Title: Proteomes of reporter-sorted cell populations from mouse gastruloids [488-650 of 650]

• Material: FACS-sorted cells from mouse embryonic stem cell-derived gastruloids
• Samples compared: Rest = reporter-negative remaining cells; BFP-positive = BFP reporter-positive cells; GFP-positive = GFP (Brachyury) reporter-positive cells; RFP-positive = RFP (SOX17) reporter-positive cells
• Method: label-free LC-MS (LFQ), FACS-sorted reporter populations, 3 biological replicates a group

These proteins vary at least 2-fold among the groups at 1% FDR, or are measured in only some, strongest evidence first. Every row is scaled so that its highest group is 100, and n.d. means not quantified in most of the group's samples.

• PCNA-associated factor (Pclaf)  Rest = 100, BFP-positive = 44, GFP-positive = 92, RFP-positive = 54
• Queuosine 5'-phosphate N-glycosylase/hydrolase (QNG1)  Rest = 41, BFP-positive = 100, GFP-positive = 73, RFP-positive = 59
• Carnosine N-methyltransferase (Carnmt1)  Rest = 60, BFP-positive = 100, GFP-positive = 47, RFP-positive = 56
• H1 histone family, member X (H1f10)  Rest = 87, BFP-positive = 49, GFP-positive = 84, RFP-positive = 100
• V-type proton ATPase 116 kDa subunit a 1 (Atp6v0a1)  Rest = 50, BFP-positive = 57, GFP-positive = 72, RFP-positive = 100
• Thioredoxin domain-containing protein 12 (Txndc12)  Rest = 55, BFP-positive = 47, GFP-positive = 57, RFP-positive = 100
• Pyrroline-5-carboxylate reductase 3 (Pycr3)  Rest = 100, BFP-positive = 49, GFP-positive = 91, RFP-positive = 83
• RING finger protein 214 (Rnf214)  Rest = 100, BFP-positive = 39, GFP-positive = 60, RFP-positive = 58
• Ubiquilin-2 (Ubqln2)  Rest = 100, BFP-positive = 48, GFP-positive = 92, RFP-positive = 78
• Golgi-resident adenosine 3',5'-bisphosphate 3'-phosphatase (Bpnt2)  Rest = 89, BFP-positive = 45, GFP-positive = 81, RFP-positive = 100
• Titin (Ttn)  Rest = 36, BFP-positive = 100, GFP-positive = 64, RFP-positive = 44
• N-acylglucosamine 2-epimerase (Renbp)  Rest = 46, BFP-positive = 100, GFP-positive = 58, RFP-positive = 87
• Actin-related protein 2/3 complex subunit 1A (Arpc1a)  Rest = 78, BFP-positive = 49, GFP-positive = 75, RFP-positive = 100
• Endoplasmic reticulum-Golgi intermediate compartment protein 3 (Ergic3)  Rest = 70, BFP-positive = 38, GFP-positive = 60, RFP-positive = 100
• Cell adhesion molecule 1 (Cadm1)  Rest = 64, BFP-positive = 37, GFP-positive = 40, RFP-positive = 100
• Centrosomal protein of 97 kDa (Cep97)  Rest = 88, BFP-positive = 42, GFP-positive = 100, RFP-positive = 94
• Alpha-internexin (Ina)  Rest = 68, BFP-positive = 100, GFP-positive = 56, RFP-positive = 42
• SPRY domain-containing protein 4 (Spryd4)  Rest = 49, BFP-positive = 100, GFP-positive = 72, RFP-positive = 83
• Integrin alpha-6 (Itga6)  Rest = 87, BFP-positive = 79, GFP-positive = 100, RFP-positive = 46
• Guanine nucleotide-binding protein G(I)/G(S)/G(O) subunit gamma-12 (Gng12)  Rest = n.d., BFP-positive = 40, GFP-positive = 67, RFP-positive = 100
• Small ribosomal subunit protein eS21 (Rps21)  Rest = 85, BFP-positive = 100, GFP-positive = 60, RFP-positive = 42
• GDP-fucose protein O-fucosyltransferase 4 (Fut11)  Rest = 38, BFP-positive = n.d., GFP-positive = 34, RFP-positive = 100
• Allograft inflammatory factor 1-like (Aif1l)  Rest = 100, BFP-positive = 49, GFP-positive = 92, RFP-positive = 98
• GDP-fucose protein O-fucosyltransferase 1 (Pofut1)  Rest = 66, BFP-positive = 45, GFP-positive = 83, RFP-positive = 100
• Cysteine and glycine-rich protein 2 (Csrp2)  Rest = 45, BFP-positive = 100, GFP-positive = 56, RFP-positive = 92
• Prosaposin (Psap)  Rest = 47, BFP-positive = 72, GFP-positive = 65, RFP-positive = 100
• Translation machinery-associated protein 16 (Tma16)  Rest = 100, BFP-positive = 66, GFP-positive = 55, RFP-positive = 41
• Annexin A2 (Anxa2)  Rest = 36, BFP-positive = 63, GFP-positive = 44, RFP-positive = 100
• Nuclear receptor subfamily 6 group A member 1 (Nr6a1)  Rest = 98, BFP-positive = 43, GFP-positive = 100, RFP-positive = 41
• Zinc finger SWIM domain-containing protein 4 (Zswim4)  Rest = 59, BFP-positive = 100, GFP-positive = 67, RFP-positive = 37
• Arsenite methyltransferase (As3mt)  Rest = n.d., BFP-positive = 100, GFP-positive = 47, RFP-positive = 56
• Cysteine protease ATG4B (Atg4b)  Rest = 89, BFP-positive = 48, GFP-positive = 100, RFP-positive = 90
• Dual specificity protein kinase CLK3 (Clk3)  Rest = 28, BFP-positive = 41, GFP-positive = 100, RFP-positive = 59
• Protein wntless homolog (Wls)  Rest = 80, BFP-positive = n.d., GFP-positive = 100, RFP-positive = 52
• Annexin A3 (Anxa3)  Rest = 81, BFP-positive = 47, GFP-positive = 100, RFP-positive = 75
• Zinc finger protein 41 (Zfp41)  Rest = 100, BFP-positive = 48, GFP-positive = 68, RFP-positive = 50
• Bromodomain adjacent to zinc finger domain protein 2A (Baz2a)  Rest = 51, BFP-positive = 100, GFP-positive = 45, RFP-positive = 55
• Sorting nexin-9 (Snx9)  Rest = 60, BFP-positive = 46, GFP-positive = 88, RFP-positive = 100
• Inositol-tetrakisphosphate 1-kinase (Itpk1)  Rest = n.d., BFP-positive = 100, GFP-positive = 48, RFP-positive = 31
• HIRA-interacting protein 3 (Hirip3)  Rest = 62, BFP-positive = 100, GFP-positive = 60, RFP-positive = 49
• Stathmin (Stmn1)  Rest = 66, BFP-positive = 100, GFP-positive = 56, RFP-positive = 48
• DCC-interacting protein 13-alpha (Appl1)  Rest = 62, BFP-positive = 50, GFP-positive = 100, RFP-positive = 67
• NAD-dependent protein deacetylase sirtuin-1 (Sirt1)  Rest = 53, BFP-positive = 100, GFP-positive = 58, RFP-positive = 48
• CYFIP-related Rac1 interactor A (Cyria)  Rest = 100, BFP-positive = 49, GFP-positive = 81, RFP-positive = 45
• RNA-binding protein with multiple splicing (Rbpms)  Rest = 44, BFP-positive = 100, GFP-positive = 47, RFP-positive = 52
• Leucine-rich repeat protein SHOC-2 (Shoc2)  Rest = 59, BFP-positive = 49, GFP-positive = 49, RFP-positive = 100
• Small nuclear ribonucleoprotein E (Snrpe)  Rest = 47, BFP-positive = 45, GFP-positive = 100, RFP-positive = 74
• TRPM8 channel-associated factor 1 (Tcaf1)  Rest = 50, BFP-positive = n.d., GFP-positive = 100, RFP-positive = 76
• Mechanosensitive cation channel TMEM63B (Tmem63b)  Rest = 45, BFP-positive = n.d., GFP-positive = 39, RFP-positive = 100
• Protein ZNRD2 (Znrd2)  Rest = n.d., BFP-positive = 100, GFP-positive = 53, RFP-positive = 43
• Tyrosine-protein phosphatase non-receptor type 14 (Ptpn14)  Rest = 100, BFP-positive = 43, GFP-positive = 92, RFP-positive = n.d.
• ER membrane protein complex subunit 3 (Emc3)  Rest = 78, BFP-positive = 47, GFP-positive = 100, RFP-positive = 94
• Fibronectin type-III domain-containing protein 3A (Fndc3a)  Rest = 89, BFP-positive = 42, GFP-positive = 100, RFP-positive = 66
• Eukaryotic translation initiation factor 1 (Eif1/Eif1b)  Rest = 55, BFP-positive = 100, GFP-positive = 60, RFP-positive = 45
• Glutathione S-transferase Mu 5 (Gstm5)  Rest = 73, BFP-positive = 47, GFP-positive = 100, RFP-positive = 86
• Beta-hexosaminidase subunit alpha (Hexa)  Rest = 48, BFP-positive = 94, GFP-positive = 68, RFP-positive = 100
• Dihydropyrimidinase-related protein 4 (Dpysl4)  Rest = 100, BFP-positive = n.d., GFP-positive = 71, RFP-positive = 54
• H-2 class I histocompatibility antigen, K-B alpha chain (H2-K1)  Rest = 82, BFP-positive = 44, GFP-positive = 63, RFP-positive = 100
• Prostacyclin synthase (Ptgis)  Rest = 64, BFP-positive = 45, GFP-positive = 100, RFP-positive = 46
• Small integral membrane protein 12 (Smim12)  Rest = 100, BFP-positive = 36, GFP-positive = 55, RFP-positive = 67
• Protein S100-A11 (S100a11)  Rest = n.d., BFP-positive = 36, GFP-positive = 100, RFP-positive = 54
• Gamma-adducin (Add3)  Rest = 94, BFP-positive = 48, GFP-positive = 92, RFP-positive = 100
• Uridine-cytidine kinase 2 (Uck2)  Rest = 67, BFP-positive = 100, GFP-positive = 49, RFP-positive = 60
• GPN-loop GTPase 3 (Gpn3)  Rest = n.d., BFP-positive = 100, GFP-positive = 48, RFP-positive = n.d.
• SCY1-like protein 2 (Scyl2)  Rest = 57, BFP-positive = 49, GFP-positive = 77, RFP-positive = 100
• Mediator of RNA polymerase II transcription subunit 28 (Med28)  Rest = 100, BFP-positive = n.d., GFP-positive = 43, RFP-positive = n.d.
• Peptidyl-prolyl cis-trans isomerase FKBP10 (Fkbp10)  Rest = 100, BFP-positive = 47, GFP-positive = 98, RFP-positive = 86
• Phosphopantothenate--cysteine ligase (Ppcs)  Rest = 47, BFP-positive = 100, GFP-positive = 47, RFP-positive = 49
• Zinc finger C2HC domain-containing protein 1A (Zc2hc1a)  Rest = 63, BFP-positive = 44, GFP-positive = 64, RFP-positive = 100
• 2-oxoadipate dehydrogenase complex component E1 (Dhtkd1)  Rest = n.d., BFP-positive = 100, GFP-positive = 50, RFP-positive = 79
• Solute carrier family 12 member 2 (Slc12a2)  Rest = 49, BFP-positive = 69, GFP-positive = 57, RFP-positive = 100
• Transmembrane emp24 domain-containing protein 1 (Tmed1)  Rest = 61, BFP-positive = 47, GFP-positive = 79, RFP-positive = 100
• Sec24d protein (Sec24d)  Rest = 50, BFP-positive = 100, GFP-positive = 40, RFP-positive = 90
• Arf-GAP with GTPase, ANK repeat and PH domain-containing protein 1 (Agap1)  Rest = 64, BFP-positive = 45, GFP-positive = 57, RFP-positive = 100
• 3-keto-steroid reductase/17-beta-hydroxysteroid dehydrogenase 7 (Hsd17b7)  Rest = 44, BFP-positive = n.d., GFP-positive = 100, RFP-positive = 93
• Cell division cycle protein 20 homolog (Cdc20)  Rest = 49, BFP-positive = 100, GFP-positive = 57, RFP-positive = 48
• Ubiquitin-conjugating enzyme E2 D3 (Ube2d3)  Rest = 49, BFP-positive = 83, GFP-positive = 100, RFP-positive = 77
• Bcl-2-like protein 13 (Bcl2l13)  Rest = 95, BFP-positive = 49, GFP-positive = 84, RFP-positive = 100
• Solute carrier family 12 member 6 (Slc12a6/Slc12a5)  Rest = 46, BFP-positive = 67, GFP-positive = 57, RFP-positive = 100
• Heat shock 70 kDa protein 13 (Hspa13)  Rest = 74, BFP-positive = 45, GFP-positive = 63, RFP-positive = 100
• Bifunctional 3'-phosphoadenosine 5'-phosphosulfate synthase 1 (Papss1)  Rest = 79, BFP-positive = 49, GFP-positive = 100, RFP-positive = 98
• Chromodomain helicase DNA binding protein 3 (Chd3)  Rest = 100, BFP-positive = n.d., GFP-positive = 90, RFP-positive = 45
• ER membrane protein complex subunit 4 (Emc4)  Rest = 100, BFP-positive = 49, GFP-positive = 92, RFP-positive = 77
• Choline kinase alpha (Chka)  Rest = 48, BFP-positive = 100, GFP-positive = 38, RFP-positive = 46
• Pyrroline-5-carboxylate reductase 1, mitochondrial (Pycr1)  Rest = 75, BFP-positive = 49, GFP-positive = 100, RFP-positive = 48
• Cytochrome b-245 chaperone 1 (Cybc1)  Rest = 46, BFP-positive = 100, GFP-positive = 46, RFP-positive = 61
• Phosphomannomutase 1 (Pmm1)  Rest = 53, BFP-positive = 100, GFP-positive = 45, RFP-positive = n.d.
• Cytochrome b5 type B (Cyb5b)  Rest = 97, BFP-positive = 100, GFP-positive = 64, RFP-positive = 49
• Triokinase/FMN cyclase (Tkfc)  Rest = 86, BFP-positive = 49, GFP-positive = 73, RFP-positive = 100
• Actin-related protein 2/3 complex subunit 1B (Arpc1b)  Rest = 47, BFP-positive = 100, GFP-positive = 72, RFP-positive = 87
• BAR/IMD domain-containing adapter protein 2-like 1 (Baiap2l1)  Rest = 100, BFP-positive = 43, GFP-positive = 67, RFP-positive = 77
• Phosphopentomutase (Pgm2)  Rest = 62, BFP-positive = 100, GFP-positive = 49, RFP-positive = 81
• Thioredoxin-interacting protein (Txnip)  Rest = n.d., BFP-positive = 100, GFP-positive = 45, RFP-positive = 82
• Thioredoxin domain-containing protein 15 (Txndc15)  Rest = 66, BFP-positive = 49, GFP-positive = 80, RFP-positive = 100
• RING finger protein 17 (Rnf17)  Rest = 45, BFP-positive = 100, GFP-positive = n.d., RFP-positive = n.d.
• 1,5-anhydro-D-fructose reductase (Akr1e2)  Rest = 100, BFP-positive = 45, GFP-positive = 97, RFP-positive = 86
• RNA-binding protein 47 (Rbm47)  Rest = n.d., BFP-positive = 50, GFP-positive = n.d., RFP-positive = 100
• 2-amino-3-ketobutyrate coenzyme A ligase, mitochondrial (Gcat)  Rest = 50, BFP-positive = 100, GFP-positive = 66, RFP-positive = 79
• Mitogen-activated protein kinase kinase kinase kinase 4 (Map4k4)  Rest = 49, BFP-positive = 100, GFP-positive = 58, RFP-positive = 86
• Protein FAM3C (Fam3c)  Rest = 49, BFP-positive = 45, GFP-positive = 59, RFP-positive = 100
• SEC14-like protein 2 (Sec14l2)  Rest = 47, BFP-positive = n.d., GFP-positive = n.d., RFP-positive = 100
• Fructose-2,6-bisphosphatase TIGAR (Tigar)  Rest = 49, BFP-positive = 100, GFP-positive = 40, RFP-positive = 56
• Synaptophysin-like protein 1 (Sypl1)  Rest = 89, BFP-positive = 43, GFP-positive = 82, RFP-positive = 100
• Cytotoxic granule associated RNA binding protein TIA1 (Tia1)  Rest = 77, BFP-positive = 45, GFP-positive = 100, RFP-positive = 70
• Thiopurine S-methyltransferase (Tpmt)  Rest = 79, BFP-positive = 49, GFP-positive = 83, RFP-positive = 100
• RNA helicase (Ddx19b)  Rest = 74, BFP-positive = 38, GFP-positive = 64, RFP-positive = 100
• Glucoside xylosyltransferase 1 (Gxylt1)  Rest = n.d., BFP-positive = 42, GFP-positive = 60, RFP-positive = 100
• Echinoderm microtubule-associated protein-like 2 (Eml2)  Rest = 51, BFP-positive = 59, GFP-positive = 46, RFP-positive = 100
• Mitotic checkpoint serine/threonine-protein kinase BUB1 beta (Bub1b)  Rest = 47, BFP-positive = 100, GFP-positive = 62, RFP-positive = 58
• Multivesicular body subunit 12A (Mvb12a)  Rest = n.d., BFP-positive = 73, GFP-positive = 46, RFP-positive = 100
• Unconventional myosin-Ie (Myo1e)  Rest = n.d., BFP-positive = 100, GFP-positive = 48, RFP-positive = n.d.
• Golgi SNAP receptor complex member 1 (Gosr1)  Rest = 67, BFP-positive = 80, GFP-positive = 49, RFP-positive = 100
• Apoptosis-associated speck-like protein containing a CARD (Pycard)  Rest = n.d., BFP-positive = 100, GFP-positive = 43, RFP-positive = n.d.
• Cytochrome b5 (Cyb5a)  Rest = 41, BFP-positive = 100, GFP-positive = 66, RFP-positive = 61
• Predicted gene 14391 (Gm6710)  Rest = 53, BFP-positive = 100, GFP-positive = 68, RFP-positive = 44
• Lysosomal acid glucosylceramidase (Gba1)  Rest = 47, BFP-positive = 68, GFP-positive = 62, RFP-positive = 100
• Electron transfer flavoprotein-ubiquinone oxidoreductase, mitochondrial (Etfdh)  Rest = 78, BFP-positive = 49, GFP-positive = 84, RFP-positive = 100
• Ganglioside GM2 activator (Gm2a)  Rest = 57, BFP-positive = 100, GFP-positive = 43, RFP-positive = 69
• U6 snRNA-associated Sm-like protein LSm7 (Lsm7)  Rest = n.d., BFP-positive = 63, GFP-positive = 100, RFP-positive = 42
• 14-3-3 protein sigma (Sfn)  Rest = n.d., BFP-positive = 100, GFP-positive = n.d., RFP-positive = 49
• Glutathione S-transferase theta-2 (Gstt2)  Rest = 47, BFP-positive = 100, GFP-positive = 63, RFP-positive = n.d.
• E3 SUMO-protein ligase PIAS2 (Pias2)  Rest = 44, BFP-positive = 100, GFP-positive = 50, RFP-positive = 56
• GTP:AMP phosphotransferase AK3, mitochondrial (Ak3)  Rest = 67, BFP-positive = 46, GFP-positive = 100, RFP-positive = 100
• Protein CASC3 (Casc3)  Rest = 70, BFP-positive = 59, GFP-positive = 48, RFP-positive = 100
• Uracil-DNA glycosylase (Ung)  Rest = n.d., BFP-positive = 100, GFP-positive = 45, RFP-positive = n.d.
• Zinc finger protein 106 (Znf106)  Rest = 59, BFP-positive = 100, GFP-positive = 48, RFP-positive = n.d.
• Riboflavin kinase (Rfk)  Rest = 49, BFP-positive = 52, GFP-positive = 100, RFP-positive = 98
• FUN14 domain-containing protein 2 (Fundc2)  Rest = 100, BFP-positive = 47, GFP-positive = 75, RFP-positive = 55
• Cyclin-A2 (Ccna2)  Rest = n.d., BFP-positive = 100, GFP-positive = 65, RFP-positive = 47
• Nuclear receptor coactivator 3 (Ncoa3)  Rest = 70, BFP-positive = 100, GFP-positive = 55, RFP-positive = 46
• Apolipoprotein E (Apoe)  Rest = n.d., BFP-positive = 100, GFP-positive = n.d., RFP-positive = 46
• DDRGK domain-containing protein 1 (Ddrgk1)  Rest = 89, BFP-positive = 43, GFP-positive = 100, RFP-positive = 89
• Vesicle-associated membrane protein 4 (Vamp4)  Rest = n.d., BFP-positive = 47, GFP-positive = 100, RFP-positive = n.d.
• NADH dehydrogenase [ubiquinone] 1 alpha subcomplex assembly factor 2 (Ndufaf2)  Rest = 100, BFP-positive = 48, GFP-positive = 56, RFP-positive = n.d.
• Protein dpy-30 homolog (Dpy30)  Rest = 44, BFP-positive = 100, GFP-positive = 88, RFP-positive = 84
• Protein DPCD (Dpcd)  Rest = 71, BFP-positive = 47, GFP-positive = 60, RFP-positive = 100
• Homeobox protein Hox-B9 (Hoxb9)  Rest = 100, BFP-positive = n.d., GFP-positive = 63, RFP-positive = n.d.
• V-type proton ATPase subunit S1 (Atp6ap1)  Rest = 49, BFP-positive = 68, GFP-positive = 51, RFP-positive = 100
• Nuclear transcription factor, X-box binding-like 1 (Nfxl1)  Rest = n.d., BFP-positive = n.d., GFP-positive = 46, RFP-positive = 100
• Liprin-beta-1 (Ppfibp1)  Rest = 58, BFP-positive = 47, GFP-positive = 70, RFP-positive = 100
• Large ribosomal subunit protein bL34m (Mrpl34)  Rest = 56, BFP-positive = 46, GFP-positive = 62, RFP-positive = 100
• Unconventional myosin-Ic (Myo1c)  Rest = 47, BFP-positive = 100, GFP-positive = n.d., RFP-positive = 73
• Erlin-1 (Erlin1)  Rest = 100, BFP-positive = 60, GFP-positive = 66, RFP-positive = 46
• RNA-binding motif, single-stranded-interacting protein 2 (Rbms2)  Rest = 55, BFP-positive = 100, GFP-positive = 48, RFP-positive = 53
• tRNA wybutosine-synthesizing protein 4 (Lcmt2)  Rest = 100, BFP-positive = 50, GFP-positive = 68, RFP-positive = 96
• Calpain-2 catalytic subunit (Capn2)  Rest = 65, BFP-positive = n.d., GFP-positive = 63, RFP-positive = 100
• Tetratricopeptide repeat protein 39B (Ttc39b)  Rest = n.d., BFP-positive = 100, GFP-positive = n.d., RFP-positive = 70
• Receptor-type tyrosine-protein phosphatase zeta (Ptprz1)  Rest = 65, BFP-positive = n.d., GFP-positive = n.d., RFP-positive = 100
• Protein TANC1 (Tanc1)  Rest = n.d., BFP-positive = 100, GFP-positive = n.d., RFP-positive = 71
• Proteolipid protein 2 (Plp2)  Rest = n.d., BFP-positive = 100, GFP-positive = 78, RFP-positive = n.d.
• Costars family protein ABRACL (Abracl)  Rest = 71, BFP-positive = n.d., GFP-positive = 100, RFP-positive = 95
• Necdin (Ndn)  Rest = 83, BFP-positive = n.d., GFP-positive = 80, RFP-positive = 100
• cAMP-specific 3,5-cyclic phosphodiesterase 4D (Pde4d)  Rest = n.d., BFP-positive = 99, GFP-positive = 100, RFP-positive = n.d.
• Reduced expression 2 (Rex2)  Rest = n.d., BFP-positive = 100, GFP-positive = n.d., RFP-positive = n.d.
• Septin-1 (Septin1)  Rest = n.d., BFP-positive = 100, GFP-positive = n.d., RFP-positive = n.d.
• Transcription factor SOX-17 (Sox17)  Rest = n.d., BFP-positive = n.d., GFP-positive = n.d., RFP-positive = 100
• Copper transport protein ATOX1 (Atox1)  Rest = n.d., BFP-positive = 100, GFP-positive = n.d., RFP-positive = n.d.
• Claudin-6 (Cldn6)  Rest = n.d., BFP-positive = n.d., GFP-positive = n.d., RFP-positive = 100
• Developmental pluripotency-associated protein 5A (Dppa5a)  Rest = n.d., BFP-positive = 100, GFP-positive = n.d., RFP-positive = n.d.
• CDGSH iron-sulfur domain-containing protein 3, mitochondrial (Cisd3)  Rest = n.d., BFP-positive = 100, GFP-positive = n.d., RFP-positive = n.d.
• Ran-binding protein 17 (Ranbp17)  Rest = n.d., BFP-positive = 100, GFP-positive = n.d., RFP-positive = n.d.
• Carbonic anhydrase 4 (Ca4)  Rest = n.d., BFP-positive = n.d., GFP-positive = n.d., RFP-positive = 100
• Pro-thyrotropin-releasing hormone (Trh)  Rest = n.d., BFP-positive = n.d., GFP-positive = n.d., RFP-positive = 100